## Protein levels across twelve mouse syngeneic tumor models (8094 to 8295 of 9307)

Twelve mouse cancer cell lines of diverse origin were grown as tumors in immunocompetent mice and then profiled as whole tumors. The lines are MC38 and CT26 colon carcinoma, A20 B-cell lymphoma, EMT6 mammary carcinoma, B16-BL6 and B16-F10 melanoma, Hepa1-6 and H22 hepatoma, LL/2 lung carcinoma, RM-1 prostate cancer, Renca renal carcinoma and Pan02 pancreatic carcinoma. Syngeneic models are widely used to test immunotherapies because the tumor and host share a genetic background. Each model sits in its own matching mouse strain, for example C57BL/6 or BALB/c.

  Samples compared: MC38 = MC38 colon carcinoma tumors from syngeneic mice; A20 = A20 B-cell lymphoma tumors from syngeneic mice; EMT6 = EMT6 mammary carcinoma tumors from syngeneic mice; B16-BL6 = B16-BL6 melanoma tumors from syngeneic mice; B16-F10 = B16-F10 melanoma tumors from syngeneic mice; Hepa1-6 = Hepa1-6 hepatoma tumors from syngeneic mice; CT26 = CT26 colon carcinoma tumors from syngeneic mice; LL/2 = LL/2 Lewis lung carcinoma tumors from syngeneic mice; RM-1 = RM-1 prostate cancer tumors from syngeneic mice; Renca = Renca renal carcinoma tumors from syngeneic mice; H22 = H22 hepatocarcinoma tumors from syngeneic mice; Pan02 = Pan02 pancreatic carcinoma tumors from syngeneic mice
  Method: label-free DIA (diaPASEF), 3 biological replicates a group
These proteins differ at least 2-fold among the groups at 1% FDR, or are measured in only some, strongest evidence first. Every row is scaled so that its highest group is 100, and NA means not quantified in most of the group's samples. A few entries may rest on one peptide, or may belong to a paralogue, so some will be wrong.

gene,protein,MC38,A20,EMT6,B16-BL6,B16-F10,Hepa1-6,CT26,LL/2,RM-1,Renca,H22,Pan02
Sesn2,Sestrin-2,43,100,44,50,25,34,46,33,35,49,27,47
Cd274,Programmed cell death 1 ligand 1,60,100,38,34,28,57,70,47,30,60,58,34
Eva1c,Protein eva-1 homolog C,NA,NA,17,27,NA,42,78,18,NA,NA,NA,100
Spcs1,Signal peptidase complex subunit 1,50,39,53,95,100,50,73,52,78,56,38,61
Med29,Mediator of RNA polymerase II transcription subunit 29,51,100,54,41,51,36,54,37,56,48,59,50
Polg2,DNA polymerase subunit gamma-2,36,83,91,51,88,91,100,87,69,78,50,68
Rbm22,Pre-mRNA-splicing factor RBM22,75,100,53,78,98,60,50,67,83,45,64,56
Cwc25,Pre-mRNA-splicing factor CWC25 homolog,31,50,55,71,71,77,42,40,100,68,85,48
Elp2,Elongator complex protein 2,79,87,59,49,56,74,73,73,93,71,100,65
Kif5c,Kinesin heavy chain isoform 5C,17,NA,NA,NA,NA,100,NA,NA,19,NA,NA,51
Fkbp2,Peptidyl-prolyl cis-trans isomerase FKBP2,100,83,74,84,72,61,100,78,50,56,93,74
Dgkq,Diacylglycerol kinase theta,83,47,80,41,41,78,52,49,56,63,100,89
Taf1b,TATA box-binding protein-associated factor RNA polymerase I subunit B,66,100,40,34,43,39,57,87,39,32,48,39
Napg,Gamma-soluble NSF attachment protein,72,79,54,71,100,48,85,56,45,78,70,58
Slc35f1,Solute carrier family 35 member F1,NA,NA,NA,100,22,NA,NA,NA,NA,NA,NA,NA
Snap23,Synaptosomal-associated protein 23,98,48,86,47,91,94,67,100,93,82,76,84
Itgb3bp,Centromere protein R,68,100,39,NA,17,NA,43,54,34,48,45,46
Ep400,E1A-binding protein p400,50,92,51,57,72,63,84,66,100,48,46,63
Dync2h1,Cytoplasmic dynein 2 heavy chain 1,45,41,65,92,85,44,60,92,46,45,53,100
Stk10,Serine/threonine-protein kinase 10,52,61,88,100,49,65,75,63,83,66,73,64
Arl6ip5,PRA1 family protein 3,38,73,100,39,48,39,86,35,88,85,57,52
Rnf126,E3 ubiquitin-protein ligase RNF126,78,94,92,100,82,72,65,62,51,74,70,47
Q3TTL0,Uncharacterized protein C3orf38 homolog,70,100,33,57,66,47,44,60,42,54,41,51
Ttc14,Tetratricopeptide repeat protein 14,51,79,41,50,81,100,54,63,61,45,51,43
Washc2,WASH complex subunit 2,52,45,60,65,45,50,58,45,70,100,72,46
Ang,Angiogenin,21,NA,20,22,13,100,29,13,63,44,57,82
Slf2,SMC5-SMC6 complex localization factor protein 2,46,100,36,52,38,43,44,55,27,22,66,37
Rpap2,Putative RNA polymerase II subunit B1 CTD phosphatase Rpap2,64,90,77,44,49,74,77,60,91,66,100,79
Yeats4,YEATS domain-containing protein 4,59,100,45,45,55,64,69,62,70,48,61,48
Plac9,Placenta-specific protein 9,NA,NA,100,28,31,46,NA,35,26,NA,46,81
Sdha,"Succinate dehydrogenase [ubiquinone] flavoprotein subunit, mitochondrial",39,43,53,67,100,46,75,43,44,56,86,42
Zdhhc24,Probable palmitoyltransferase ZDHHC24,43,78,96,44,78,39,79,50,30,100,33,56
Lnx2,Ligand of Numb protein X 2,41,44,43,33,34,100,36,33,34,45,48,38
Nrdc,Nardilysin,70,72,100,71,55,77,46,67,62,76,95,82
Cdk11b,Cyclin-dependent kinase 11B,66,100,48,60,64,61,65,84,85,58,76,51
Rps23,Small ribosomal subunit protein uS12,97,57,69,49,40,67,67,68,100,63,33,69
Rnf34,E3 ubiquitin-protein ligase RNF34,73,100,59,56,72,65,58,41,50,57,60,76
Arl1,ADP-ribosylation factor-like protein 1,80,73,100,90,92,66,48,75,61,79,44,64
Ier3ip1,Immediate early response 3-interacting protein 1,78,39,87,100,67,55,100,79,61,52,88,88
Gtf2a2,Transcription initiation factor IIA subunit 2,91,100,51,79,44,39,36,46,68,67,60,46
Syngr2,Synaptogyrin-2,27,100,40,49,37,33,26,39,27,74,76,57
Ube3d,E3 ubiquitin-protein ligase E3D,52,100,42,73,34,65,67,70,58,70,40,53
Commd6,COMM domain-containing protein 6,92,80,69,65,44,68,66,68,64,99,83,100
Leprot,Leptin receptor gene-related protein,79,33,67,75,83,61,66,79,44,82,48,100
Zfp809,Zinc finger protein 809,42,58,58,49,45,74,76,65,85,34,41,100
Per1,Period circadian protein homolog 1,31,67,53,51,63,60,56,74,100,61,74,97
Dync2i2,Cytoplasmic dynein 2 intermediate chain 2,67,76,77,50,49,44,84,83,69,44,95,100
Usf2,Upstream stimulatory factor 2,59,100,40,79,88,53,61,49,51,44,58,49
Gnb1l,Guanine nucleotide-binding protein subunit beta-like protein 1,100,39,NA,74,71,NA,NA,65,34,61,18,41
Tanc2,Protein TANC2,100,61,84,52,57,51,43,52,38,53,49,93
Eif3l,Eukaryotic translation initiation factor 3 subunit L,61,72,78,62,47,69,59,56,63,68,100,64
Dnajc28,DnaJ homolog subfamily C member 28,48,12,NA,100,90,66,NA,17,38,NA,NA,54
Tent4b,Terminal nucleotidyltransferase 4B,100,72,47,60,91,52,58,59,98,46,70,40
Gemin6,Gem-associated protein 6,63,100,44,50,44,71,64,70,60,68,65,42
Gdpd5,Glycerophosphodiester phosphodiesterase domain-containing protein 5,79,NA,63,48,21,23,NA,94,NA,22,NA,100
Prr14,Proline-rich protein 14,43,55,62,43,49,100,56,42,98,45,74,60
Kctd6,BTB/POZ domain-containing protein KCTD6,24,NA,65,21,NA,49,65,28,23,75,45,100
Ints14,Integrator complex subunit 14,68,100,46,60,74,56,65,68,78,61,59,51
Lsm7,U6 snRNA-associated Sm-like protein LSm7,48,100,56,51,30,49,56,66,47,47,79,51
Ppp1r15b,Protein phosphatase 1 regulatory subunit 15B,48,52,33,66,100,34,42,59,44,31,40,39
Msi1,RNA-binding protein Musashi homolog 1,NA,44,21,69,100,NA,NA,NA,NA,NA,25,12
Ninj1,Ninjurin-1,40,63,60,78,71,42,85,100,27,38,48,69
Rps26,Small ribosomal subunit protein eS26,100,61,88,49,48,68,84,77,95,58,47,70
Exo1,Exonuclease 1,60,44,64,45,52,32,37,38,31,100,55,59
Tspyl1,Testis-specific Y-encoded-like protein 1,46,100,47,77,92,58,32,66,93,59,83,41
Xpo6,Exportin-6,77,100,73,53,49,59,62,57,57,52,66,67
Mapk7,Mitogen-activated protein kinase 7,49,54,58,78,42,56,52,66,67,65,100,69
Map2k7,Dual specificity mitogen-activated protein kinase kinase 7,75,83,59,56,50,100,61,64,55,82,78,47
Mtmr11,Myotubularin-related protein 11,44,NA,31,NA,33,23,18,NA,18,100,NA,37
Dynlt1,Dynein light chain Tctex-type 1,63,38,100,57,48,63,69,64,61,97,62,66
Dagla,Diacylglycerol lipase-alpha,38,NA,43,46,76,39,66,100,84,81,43,70
Sepsecs,O-phosphoseryl-tRNA(Sec) selenium transferase,76,72,48,68,38,59,62,83,42,100,100,61
Zmat2,Zinc finger matrin-type protein 2,77,100,51,61,74,48,56,74,81,57,99,49
Mast3,Microtubule-associated serine/threonine-protein kinase 3,55,64,69,100,92,41,51,65,67,58,53,55
Mgat1,"Alpha-1,3-mannosyl-glycoprotein 2-beta-N-acetylglucosaminyltransferase",65,100,95,70,92,41,76,85,99,88,94,80
Rpl18a,Large ribosomal subunit protein eL20,92,72,100,72,67,63,88,72,90,78,46,86
Krcc1,Lysine-rich coiled-coil protein 1,NA,20,NA,89,40,100,NA,27,20,39,29,NA
Atp5mg,"ATP synthase F(0) complex subunit g, mitochondrial",38,70,52,94,100,41,57,41,45,48,61,42
Cd99l2,CD99 antigen-like protein 2,82,32,59,100,77,30,48,54,41,71,83,66
Csnk1g2,Casein kinase I isoform gamma-2,15,38,48,72,100,38,22,39,32,40,16,39
Kiaa0513,Uncharacterized protein KIAA0513,35,31,97,72,63,41,50,69,54,100,50,59
Sdhd,"Succinate dehydrogenase [ubiquinone] cytochrome b small subunit, mitochondrial",39,34,48,72,100,41,55,36,48,48,50,47
Depdc5,GATOR1 complex protein DEPDC5,54,100,67,70,82,50,70,50,52,50,84,62
Camkk1,Calcium/calmodulin-dependent protein kinase kinase 1,82,31,41,55,47,53,49,89,90,100,32,71
Tepsin,AP-4 complex accessory subunit Tepsin,78,48,55,59,56,64,39,47,83,100,96,46
Slf1,SMC5-SMC6 complex localization factor protein 1,51,96,NA,67,89,42,63,31,58,27,100,27
Sugp1,SURP and G-patch domain-containing protein 1,59,100,55,69,85,61,60,64,76,55,75,46
Arnt,Aryl hydrocarbon receptor nuclear translocator,55,75,75,66,72,65,46,67,100,76,54,49
Tigd5,Tigger transposable element derived 5,100,38,62,65,48,53,32,46,63,41,68,98
Kmt2b,Histone-lysine N-methyltransferase 2B,58,100,58,50,53,66,71,57,71,43,70,57
Slc25a23,Mitochondrial adenyl nucleotide antiporter SLC25A23,28,35,NA,57,100,14,NA,31,NA,NA,NA,20
Ubxn2b,UBX domain-containing protein 2B,89,100,50,74,99,64,47,81,43,39,48,75
Coq10b,"Coenzyme Q-binding protein COQ10 homolog B, mitochondrial",77,28,27,45,47,71,45,100,20,63,61,78
Bloc1s6,Biogenesis of lysosome-related organelles complex 1 subunit 6,46,42,74,44,27,47,64,75,46,100,76,64
Tom1l1,TOM1-like protein 1,NA,NA,NA,74,64,25,NA,NA,60,100,NA,18
Abhd3,Phospholipase ABHD3,100,NA,NA,48,53,NA,NA,13,NA,NA,10,NA
Layn,Layilin,59,24,44,25,34,21,32,15,30,27,100,26
Kdelr2,ER lumen protein-retaining receptor 2,49,29,100,65,78,39,80,47,61,63,46,61
Gnai3,Guanine nucleotide-binding protein G(i) subunit alpha-3,69,51,100,54,67,61,72,60,77,46,48,55
Palm3,Paralemmin-3,49,58,31,49,74,41,34,45,54,100,21,44
Unk,RING finger protein unkempt homolog,50,67,53,66,64,100,66,64,78,81,74,69
Hp1bp3,Heterochromatin protein 1-binding protein 3,73,55,69,48,46,70,94,59,82,59,47,100
Kat6b,Histone acetyltransferase KAT6B,37,100,46,62,58,60,64,51,75,42,56,53
Vamp3,Vesicle-associated membrane protein 3,78,66,59,55,84,42,100,74,55,86,45,48
Apba3,Amyloid-beta A4 precursor protein-binding family A member 3,84,43,56,100,59,78,55,59,53,57,51,78
Jaml,Junctional adhesion molecule-like,27,89,52,NA,NA,NA,100,64,32,24,36,19
Arpp19,cAMP-regulated phosphoprotein 19,35,48,90,29,37,30,32,45,49,48,100,35
Rgl1,Ral guanine nucleotide dissociation stimulator-like 1,46,26,63,41,30,30,100,95,52,44,33,82
Vdac2,Non-selective voltage-gated ion channel VDAC2,49,74,64,83,98,100,61,50,52,89,96,47
Khdc4,KH homology domain-containing protein 4,63,84,51,67,45,100,60,59,80,62,83,57
Fis1,Mitochondrial fission 1 protein,62,90,70,62,56,57,100,52,49,66,60,69
Q8C3W1,Uncharacterized protein C1orf198 homolog,83,51,90,77,100,57,85,80,67,65,42,68
Chic2,Cysteine-rich hydrophobic domain-containing protein 2,98,93,85,60,76,100,91,58,96,36,75,62
Lrmda,Leucine-rich melanocyte differentiation-associated protein,42,30,100,30,51,76,27,33,23,95,78,89
Sp4,Transcription factor Sp4,42,100,40,46,37,80,42,46,37,37,45,41
Bloc1s5,Biogenesis of lysosome-related organelles complex 1 subunit 5,59,55,97,62,67,48,89,70,52,100,68,89
Paf1,RNA polymerase II-associated factor 1 homolog,56,100,51,56,53,60,54,57,76,52,62,48
Haao,"3-hydroxyanthranilate 3,4-dioxygenase",NA,100,19,22,30,19,NA,NA,13,NA,22,25
Klhl41,Kelch-like protein 41,NA,NA,5,NA,NA,22,NA,21,7,NA,24,100
Leo1,RNA polymerase-associated protein LEO1,54,100,48,51,58,64,55,62,69,50,78,47
Tmem135,Transmembrane protein 135,76,38,59,80,100,69,66,63,54,100,51,57
Rtel1,Regulator of telomere elongation helicase 1,64,94,41,57,63,47,69,100,62,62,76,37
Pfdn5,Prefoldin subunit 5,57,65,86,70,45,54,72,57,79,79,100,60
Gpm6b,Neuronal membrane glycoprotein M6-b,NA,35,100,NA,15,NA,NA,NA,NA,NA,16,41
Brip1,Fanconi anemia group J protein homolog,100,78,51,96,86,44,60,67,49,53,60,43
Prkcsh,Glucosidase 2 subunit beta,62,49,89,76,74,58,72,65,87,100,82,86
Ppp1r2,Protein phosphatase inhibitor 2,58,59,56,71,41,34,57,48,100,89,48,66
Q8C5K5,Uncharacterized protein CXorf38 homolog,94,81,65,74,51,100,75,59,66,48,66,100
Shkbp1,SH3KBP1-binding protein 1,87,100,97,54,99,67,45,66,49,62,63,76
Bet1l,BET1-like protein,82,61,54,49,100,80,70,35,58,73,49,71
Mcoln3,Mucolipin-3,NA,NA,NA,19,100,NA,NA,NA,NA,66,NA,NA
Slc41a1,Solute carrier family 41 member 1,100,37,55,47,63,39,84,81,33,70,38,75
Rnf214,RING finger protein 214,73,54,72,87,77,83,75,49,100,62,85,93
Mitd1,MIT domain-containing protein 1,49,54,65,42,60,48,74,100,55,52,76,54
Ubn1,Ubinuclein-1,65,98,51,60,100,45,79,64,73,93,25,55
Thyn1,Thymocyte nuclear protein 1,100,81,50,54,48,80,92,80,81,54,65,77
Vps25,Vacuolar protein-sorting-associated protein 25,48,60,63,67,56,100,52,55,58,89,74,70
Sharpin,Sharpin,52,67,91,51,47,75,100,56,67,73,88,99
Nefl,Neurofilament light polypeptide,45,74,53,30,20,33,100,20,89,24,66,67
Plk2,Serine/threonine-protein kinase PLK2,28,16,42,36,22,40,20,25,22,100,16,37
Cic,Protein capicua homolog,52,44,81,69,72,100,97,68,78,92,75,83
Traf3ip2,E3 ubiquitin ligase TRAF3IP2,33,80,59,37,32,100,38,48,81,34,42,39
Whr1,Winged helix repair factor 1,100,81,42,43,51,76,90,86,45,91,51,65
Nrbp2,Nuclear receptor-binding protein 2,51,NA,82,58,53,22,NA,49,31,100,22,83
Ubl7,Ubiquitin-like protein 7,61,61,60,71,47,52,64,98,100,85,81,79
Tspan14,Tetraspanin-14,57,33,85,78,77,45,52,48,46,100,90,62
Cdip1,Cell death-inducing p53-target protein 1,NA,35,NA,98,100,64,49,31,59,60,29,39
Atp5mc2,"ATP synthase F(0) complex subunit C2, mitochondrial",52,61,34,66,43,45,43,41,34,52,100,58
Lrrfip2,Leucine-rich repeat flightless-interacting protein 2,68,45,76,62,60,65,74,82,76,100,83,67
Paqr4,Progestin and adipoQ receptor family member 4,76,32,51,74,48,52,100,77,60,74,52,76
Zrsr2,U2 small nuclear ribonucleoprotein auxiliary factor 35 kDa subunit-related protein 2,67,76,52,53,51,47,71,73,100,78,73,52
Plppr2,Phospholipid phosphatase-related protein type 2,22,NA,NA,NA,NA,NA,17,100,37,NA,NA,NA
Cdk8,Cyclin-dependent kinase 8,55,95,68,52,58,100,65,74,46,69,51,63
Sart3,"Spliceosome associated factor 3, U4/U6 recycling protein",62,100,69,61,49,72,89,64,98,65,77,80
Rpl32,Large ribosomal subunit protein eL32,89,73,74,64,57,56,76,69,100,69,43,75
Sumo1,Small ubiquitin-related modifier 1,65,100,50,47,47,77,59,56,55,57,69,60
Ttc32,Tetratricopeptide repeat protein 32,83,84,NA,22,100,86,29,61,20,54,39,90
Mrgbp,MRG/MORF4L-binding protein,63,100,54,46,47,51,52,58,59,79,79,48
Mapkap1,Target of rapamycin complex 2 subunit MAPKAP1,43,58,55,63,57,69,65,50,56,88,100,58
Ccdc120,Coiled-coil domain-containing protein 120,NA,NA,NA,NA,NA,100,NA,NA,NA,NA,18,NA
Wrap53,Telomerase Cajal body protein 1,40,59,62,72,70,89,75,82,100,48,79,60
Arid3a,AT-rich interactive domain-containing protein 3A,22,100,21,14,NA,17,10,17,14,18,23,NA
Cdc42se1,CDC42 small effector protein 1,17,23,46,51,28,15,20,24,22,41,100,32
Fbrs,Probable fibrosin-1,59,100,44,50,95,67,49,73,94,42,65,57
Znf740,Zinc finger protein 740,66,80,59,52,59,56,87,66,100,61,44,77
P2ry2,P2Y purinoceptor 2,80,42,65,52,46,51,68,46,40,100,44,80
Crtc1,CREB-regulated transcription coactivator 1,36,64,100,92,67,45,74,48,94,53,59,47
Tasp1,Threonine aspartase 1,71,57,35,27,73,100,78,30,56,41,NA,55
Zc3h10,Zinc finger CCCH domain-containing protein 10,42,100,36,37,50,63,59,41,37,35,45,47
Laptm4a,Lysosomal-associated transmembrane protein 4A,48,NA,30,34,23,39,47,36,36,100,24,36
Q3TEI4,Uncharacterized protein C15orf39 homolog,43,94,71,47,49,67,76,61,100,77,52,92
Ube4b,Ubiquitin conjugation factor E4 B,78,63,66,75,48,60,66,100,91,82,75,82
Airim,AFG2-interacting ribosome maturation factor,65,100,50,46,69,44,46,82,61,41,35,48
Stil,SCL-interrupting locus protein homolog,52,100,36,44,40,43,38,35,34,33,47,NA
Ipp,Actin-binding protein IPP,32,100,37,38,40,30,30,26,40,49,39,26
Mkln1,Muskelin,85,47,84,100,80,60,78,59,63,76,91,59
Faf1,FAS-associated factor 1,89,85,100,68,65,84,74,63,61,59,49,64
Fbxw4,F-box/WD repeat-containing protein 4,29,13,100,34,39,48,46,52,32,45,49,61
Slc8a1,Sodium/calcium exchanger 1,69,37,72,32,33,44,48,58,71,53,53,100
Ndufs6,"NADH dehydrogenase [ubiquinone] iron-sulfur protein 6, mitochondrial",41,53,51,64,100,43,74,50,54,100,40,52
Phospho1,Phosphoethanolamine/phosphocholine phosphatase,42,54,53,35,34,25,20,26,36,100,83,74
Loxhd1,Lipoxygenase homology domain-containing protein 1,100,30,NA,34,33,61,NA,NA,57,93,79,NA
Rpl27,Large ribosomal subunit protein eL27,96,85,67,58,60,46,85,81,100,64,46,76
Egr2,E3 SUMO-protein ligase EGR2,69,46,40,NA,30,78,61,28,81,39,67,100
Znf668,Zinc finger protein 668,62,96,60,54,63,100,63,62,94,49,57,62
Zrsr2-ps1,U2 small nuclear ribonucleoprotein auxiliary factor 35 kDa subunit-related protein 2-like,NA,NA,94,NA,NA,66,58,70,65,100,NA,31
Hmgn2,Non-histone chromosomal protein HMG-17,39,62,100,51,45,23,68,35,17,85,72,75
Psme3ip1,PSME3-interacting protein,46,63,58,45,41,46,61,53,100,43,69,41
Ube3b,Ubiquitin-protein ligase E3B,51,60,64,75,71,49,100,56,54,45,55,79
Zc3hc1,Zinc finger C3HC-type protein 1,77,77,69,75,89,69,96,100,86,45,60,70
Bbs7,BBSome complex member BBS7,39,42,73,63,100,NA,65,100,74,78,50,79
L3mbtl2,Lethal(3)malignant brain tumor-like protein 2,53,100,62,61,71,41,53,66,59,52,75,40
Snrpd1,Small nuclear ribonucleoprotein Sm D1,66,100,55,48,69,68,71,70,79,51,72,60
Znf710,Zinc finger protein 710,14,100,25,42,23,31,18,15,29,26,20,18
Thy1,Thy-1 membrane glycoprotein,43,42,92,34,53,84,64,60,42,47,97,100
Flywch1,FLYWCH-type zinc finger-containing protein 1,44,50,47,62,78,51,56,100,71,41,37,54
Epha7,Ephrin type-A receptor 7,72,51,80,76,74,90,100,46,38,47,66,66
Fam171a2,Protein FAM171A2,43,NA,95,48,51,16,32,26,20,NA,NA,100
Mlst8,Target of rapamycin complex subunit LST8,57,59,60,69,66,68,61,77,49,100,77,69
Eif3j2,Eukaryotic translation initiation factor 3 subunit J-B,69,61,61,53,40,82,55,69,100,55,75,53
Mzt1,Mitotic-spindle organizing protein 1,69,100,52,72,58,67,78,69,48,83,42,72
Vbp1,Prefoldin subunit 3,63,72,89,71,48,74,77,75,69,70,100,59